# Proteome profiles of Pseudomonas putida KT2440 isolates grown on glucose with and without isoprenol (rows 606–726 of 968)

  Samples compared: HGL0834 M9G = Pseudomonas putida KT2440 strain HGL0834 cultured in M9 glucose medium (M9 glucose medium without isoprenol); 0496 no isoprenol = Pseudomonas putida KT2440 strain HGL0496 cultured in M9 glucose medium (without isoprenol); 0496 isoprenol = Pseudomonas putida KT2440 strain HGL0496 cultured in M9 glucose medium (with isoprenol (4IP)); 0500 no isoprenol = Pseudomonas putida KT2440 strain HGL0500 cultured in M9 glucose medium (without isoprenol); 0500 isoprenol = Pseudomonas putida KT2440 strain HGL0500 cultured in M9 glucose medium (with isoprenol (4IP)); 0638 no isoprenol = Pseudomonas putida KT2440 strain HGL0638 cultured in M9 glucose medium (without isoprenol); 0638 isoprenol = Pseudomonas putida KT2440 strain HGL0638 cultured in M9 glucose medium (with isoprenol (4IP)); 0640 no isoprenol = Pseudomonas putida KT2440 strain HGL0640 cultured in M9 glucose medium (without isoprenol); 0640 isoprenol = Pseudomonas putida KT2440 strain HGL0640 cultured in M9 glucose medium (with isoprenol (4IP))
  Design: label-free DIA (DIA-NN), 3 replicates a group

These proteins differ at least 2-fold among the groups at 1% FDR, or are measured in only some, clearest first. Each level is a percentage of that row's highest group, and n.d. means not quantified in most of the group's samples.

Gene	Name	HGL0834 M9G	0496 no isoprenol	0496 isoprenol	0500 no isoprenol	0500 isoprenol	0638 no isoprenol	0638 isoprenol	0640 no isoprenol	0640 isoprenol
rbsB	Ribose ABC transporter, periplasmic ribose-binding subunit	100	36	30	38	24	54	24	95	45
PP_1787	Tetratricopeptide repeat protein	100	55	51	58	51	67	47	66	55
tolQ	Tol-Pal system protein TolQ	44	47	53	45	55	77	100	51	53
leuD	3-isopropylmalate dehydratase small subunit	73	68	50	72	50	100	85	98	75
PP_1494	diguanylate cyclase	100	21	34	37	39	20	16	33	26
trxC	Thioredoxin 2	100	77	69	73	72	43	19	41	57
PP_3901	DUF1654 domain-containing protein	n.d.	n.d.	89	n.d.	100	33	n.d.	n.d.	n.d.
PP_1838	Sulfatase N-terminal domain-containing protein	44	36	36	41	38	89	100	43	78
ivd	Isovaleryl-CoA dehydrogenase, mitochondrial	100	29	n.d.	28	33	33	n.d.	n.d.	21
gatB	Aspartyl/glutamyl-tRNA(Asn/Gln) amidotransferase subunit B	49	55	73	53	73	68	100	63	82
ndk	Nucleoside diphosphate kinase	52	49	65	51	57	73	100	79	62
PP_5229	DUF484 family protein	44	100	78	94	77	52	31	99	69
gad		100	55	14	61	n.d.	25	26	16	n.d.
amaB	aldehyde dehydrogenase (NAD(+))	100	59	56	54	58	32	26	41	59
PP_2130	Soluble lytic transglycosylase	81	85	99	75	100	42	60	36	42
PP_0862	PKHD-type hydroxylase PP_0862	n.d.	n.d.	14	n.d.	n.d.	n.d.	n.d.	100	n.d.
PP_4776	AsnC family transcriptional regulator	44	49	46	47	53	78	100	54	82
yrpB	Nitronate monooxygenase	62	68	94	81	100	29	19	62	51
tgt	Queuine tRNA-ribosyltransferase	68	48	63	51	71	82	100	73	79
ssuA	Putative aliphatic sulfonates-binding protein	n.d.	n.d.	34	n.d.	25	100	n.d.	12	n.d.
PP_0637	Transposase	22	79	67	90	75	52	65	100	54
PP_2059	UPF0337 protein PP_2059	n.d.	n.d.	n.d.	n.d.	n.d.	n.d.	n.d.	10	100
eutC	Ethanolamine ammonia-lyase small subunit	100	82	20	70	21	22	28	96	90
oprG	Outer membrane protein OprG	74	83	59	97	33	91	29	90	100
PP_3558	Amino acid transporter, periplasmic amino acid-binding protein	100	15	9	14	12	17	11	35	13
pcaR	Transcription regulatory protein (Pca regulon)	79	100	39	94	44	98	50	83	39
PP_2806	Transcriptional regulator, TetR family	100	48	46	45	48	21	17	66	83
rmlD		100	34	27	26	32	21	28	25	29
apaG	Protein ApaG	89	89	64	84	100	49	58	25	45
PP_0777	Glutathione peroxidase	100	60	36	52	12	n.d.	35	47	30
norR	DNA-binding transcriptional dual regulator (NO)	62	69	39	88	43	100	60	12	35
tauA	Taurine ABC transporter periplasmic binding subunit	16	21	31	34	20	100	15	36	16
PP_0939	Carbon-nitrogen hydrolase family protein	100	69	48	71	49	49	23	55	56
yehX	Quaternary amine transport ATP-binding protein	n.d.	n.d.	12	n.d.	33	12	17	n.d.	100
ycgR	Flagellar brake protein YcgR	92	93	49	100	48	97	50	89	53
cbpA	Curved DNA-binding protein	100	53	52	52	55	47	46	57	52
PP_0749	Uncharacterized protein	75	83	100	95	64	20	20	14	41
PP_3501	Transposase	11	97	100	41	21	n.d.	n.d.	37	56
PP_4574	VWA domain-containing protein	82	100	93	93	84	50	35	53	74
kdpD	histidine kinase	29	16	n.d.	n.d.	n.d.	n.d.	n.d.	18	100
PP_1078	ABC transporter, ATP-binding protein	45	65	67	62	94	61	100	36	30
acoB	2-oxoisovalerate dehydrogenase subunit beta	n.d.	45	27	18	n.d.	n.d.	n.d.	29	100
PP_0797	DUF2383 domain-containing protein	n.d.	n.d.	25	n.d.	n.d.	n.d.	n.d.	n.d.	100
tam	Trans-aconitate methyltransferase	100	100	77	80	42	32	29	69	59
vacB		47	42	55	50	57	87	100	40	46
glnE	Bifunctional glutamine synthetase adenylyltransferase/adenylyl-removing enzyme	100	82	74	82	72	57	48	42	52
glyA1	Serine hydroxymethyltransferase 1	75	100	23	91	26	21	n.d.	20	n.d.
ltaE	L-threonine aldolase	100	83	77	66	93	57	36	69	99
mexT	Transcriptional regulator MexT	63	100	66	88	99	24	22	51	91
phoU	Phosphate-specific transport system accessory protein PhoU	24	20	36	19	33	19	26	14	100
PP_2361	Chaperone protein	100	6	11	n.d.	6	9	n.d.	n.d.	n.d.
PP_1663	Dehydrogenase	70	73	69	80	66	49	43	100	95
fleQ	Transcriptional regulator FleQ	100	70	59	73	57	64	49	67	48
fliY	Periplasmic cystine-binding protein	84	100	80	95	82	60	35	53	57
PP_1274	Oxidoreductase, short-chain dehydrogenase/reductase family	67	100	90	99	85	45	28	40	83
dxr	1-deoxy-D-xylulose 5-phosphate reductoisomerase	39	72	40	76	29	76	66	100	88
PP_4115	Uncharacterized protein	100	56	61	62	41	19	12	47	20
sseA	3-mercaptopyruvate sulfurtransferase	83	99	97	90	89	56	45	70	100
mcpG	Methyl-accepting chemotaxis protein McpG	56	70	35	70	36	100	80	45	32
PP_1347	Glutathione S-transferase family protein	96	84	76	82	71	76	36	100	80
pgi2	Glucose-6-phosphate isomerase 2	100	62	54	66	51	60	49	54	63
rpsT	Small ribosomal subunit protein bS20	49	45	58	49	61	75	100	81	70
PP_0166	Membrane fusion protein (MFP) family protein	100	71	46	58	54	16	11	11	44
codA	Cytosine deaminase / isoguanine deaminase	100	61	51	55	41	23	25	24	46
pyrH	Uridylate kinase	67	58	41	47	53	97	86	100	81
PP_2189	DUF883 domain-containing protein	100	39	35	29	28	19	22	44	36
bioF	8-amino-7-oxononanoate synthase	100	36	47	29	89	18	88	35	62
PP_2355	Response regulator receiver protein	100	78	85	75	78	50	42	63	91
astE	Succinylglutamate desuccinylase	94	84	44	80	61	100	29	88	39
PP_1498	Lipoprotein	100	94	98	93	80	18	16	65	97
PP_0086	Dodecin flavoprotein	100	40	16	23	20	15	20	29	20
sucD	Succinate--CoA ligase [ADP-forming] subunit alpha	44	46	61	46	63	51	67	63	100
nhaP2	K(+)/H(+) antiporter NhaP2	81	36	100	36	81	18	20	18	20
PP_5345	Acetyltransferase, GNAT family	100	80	67	83	53	13	n.d.	35	58
grpE	Protein GrpE	85	44	49	44	63	84	100	66	82
cti	Esterified fatty acid cis/trans isomerase	100	87	84	86	82	85	67	28	34
PP_4681	YqcC-like domain-containing protein	15	48	68	61	100	74	86	74	69
PP_0592	Oxidoreductase, short chain dehydrogenase/reductase family	97	100	78	94	73	36	33	76	80
recN	DNA repair protein RecN	40	48	94	27	100	56	71	20	71
tauD	Alpha-ketoglutarate-dependent taurine dioxygenase	22	7	8	11	n.d.	100	n.d.	58	n.d.
PP_5175	HlyD family secretion protein	100	n.d.	n.d.	17	n.d.	n.d.	n.d.	n.d.	n.d.
gnd		100	46	47	47	44	66	53	56	70
PP_4888	Methyl-accepting chemotaxis transducer	40	37	23	61	23	37	n.d.	100	26
cheB3	Protein-glutamate methylesterase/protein-glutamine glutaminase of group 3 operon	100	26	n.d.	19	n.d.	n.d.	n.d.	n.d.	29
ydfG	3-hydroxy acid dehydrogenase, NADP-dependent / malonic semialdehyde reductase	80	78	84	80	83	44	44	42	100
pcaC	4-carboxymuconolactone decarboxylase	100	83	46	87	23	53	n.d.	79	89
PP_1143	3-hydroxyisobutyrate dehydrogenase family protein	64	82	52	74	45	100	70	47	38
PP_2436	Transcriptional regulator, LysR family	27	45	80	11	61	40	54	72	100
PP_3361	Aminotransferase	81	88	100	86	88	25	31	25	26
cspA-II	Nucleic acid cold-shock chaperone	82	59	40	63	45	100	68	70	59
pcaI	3-oxoadipate CoA-transferase	100	n.d.	n.d.	17	n.d.	n.d.	n.d.	n.d.	27
yejF	ABC-type dipeptide transporter	60	59	100	59	80	29	53	27	69
rbsR	DNA-binding transcriptional repressor	100	34	n.d.	18	n.d.	83	55	75	17
PP_1476	YaeQ family protein	30	43	73	59	100	87	90	78	96
pcaD	3-oxoadipate enol-lactonase 2	100	71	53	78	47	57	34	65	84
PP_1747	UPF0270 protein PP_1747	58	57	89	56	100	59	61	19	53
PP_0584	Methyl-accepting chemotaxis transducer	94	90	41	100	59	88	33	72	39
fliD	Flagellar hook-associated protein 2	100	25	28	25	27	21	23	27	39
PP_5094	Pyridoxal phosphate homeostasis protein	26	68	68	57	85	59	51	64	100
PP_4315	Enzyme	81	89	100	91	92	51	47	92	73
dapC	N-succinyl-L,L-diaminopimelate aminotransferase alternative	65	49	68	51	74	66	100	48	59
trhO	tRNA uridine(34) hydroxylase	50	22	44	21	72	81	100	73	50
ntrC		100	81	48	82	34	74	34	80	32
mcpP	Methyl-accepting chemotaxis protein McpP	30	74	45	94	21	12	n.d.	100	n.d.
PP_4949	Peptidase, TldD/PmbA family	65	66	33	84	67	17	n.d.	71	100
PP_3425	Efflux transporter RND family, MFP subunit	15	n.d.	82	n.d.	100	25	98	n.d.	n.d.
PP_5144	NRDE family protein	50	72	63	100	53	45	25	41	39
PP_5008	Poly granule-associated protein	100	15	n.d.	n.d.	n.d.	n.d.	n.d.	n.d.	n.d.
gltX	Glutamate--tRNA ligase	44	51	74	52	69	60	100	56	69
PP_1646	Thioredoxin	44	81	53	87	60	68	47	100	81
mexB	Efflux pump membrane transporter	n.d.	n.d.	n.d.	n.d.	32	13	n.d.	n.d.	100
hslU	ATP-dependent protease ATPase subunit HslU	73	47	55	49	61	73	92	76	100
ybeZ	PhoH-like protein	81	74	99	79	100	82	92	42	76
PP_3148	Glutamine synthetase	n.d.	21	39	37	47	n.d.	64	83	100
PP_4770	DUF2076 domain-containing protein	44	65	81	65	93	82	91	51	100
PP_3455	Multidrug efflux RND membrane fusion protein	n.d.	n.d.	26	n.d.	56	n.d.	47	n.d.	100
cumA	Multicopper oxidase	38	75	58	75	43	76	31	100	20
iorA-II	Isoquinoline 1-oxidoreductase subunit alpha	41	n.d.	93	n.d.	100	n.d.	43	n.d.	38
astB	N-succinylarginine dihydrolase	45	59	41	47	50	100	40	57	44
PP_1488	Methyl-accepting chemotaxis transducer	100	61	38	59	48	40	36	77	48
mrcB	Penicillin-binding protein 1B	19	21	43	28	71	40	59	100	80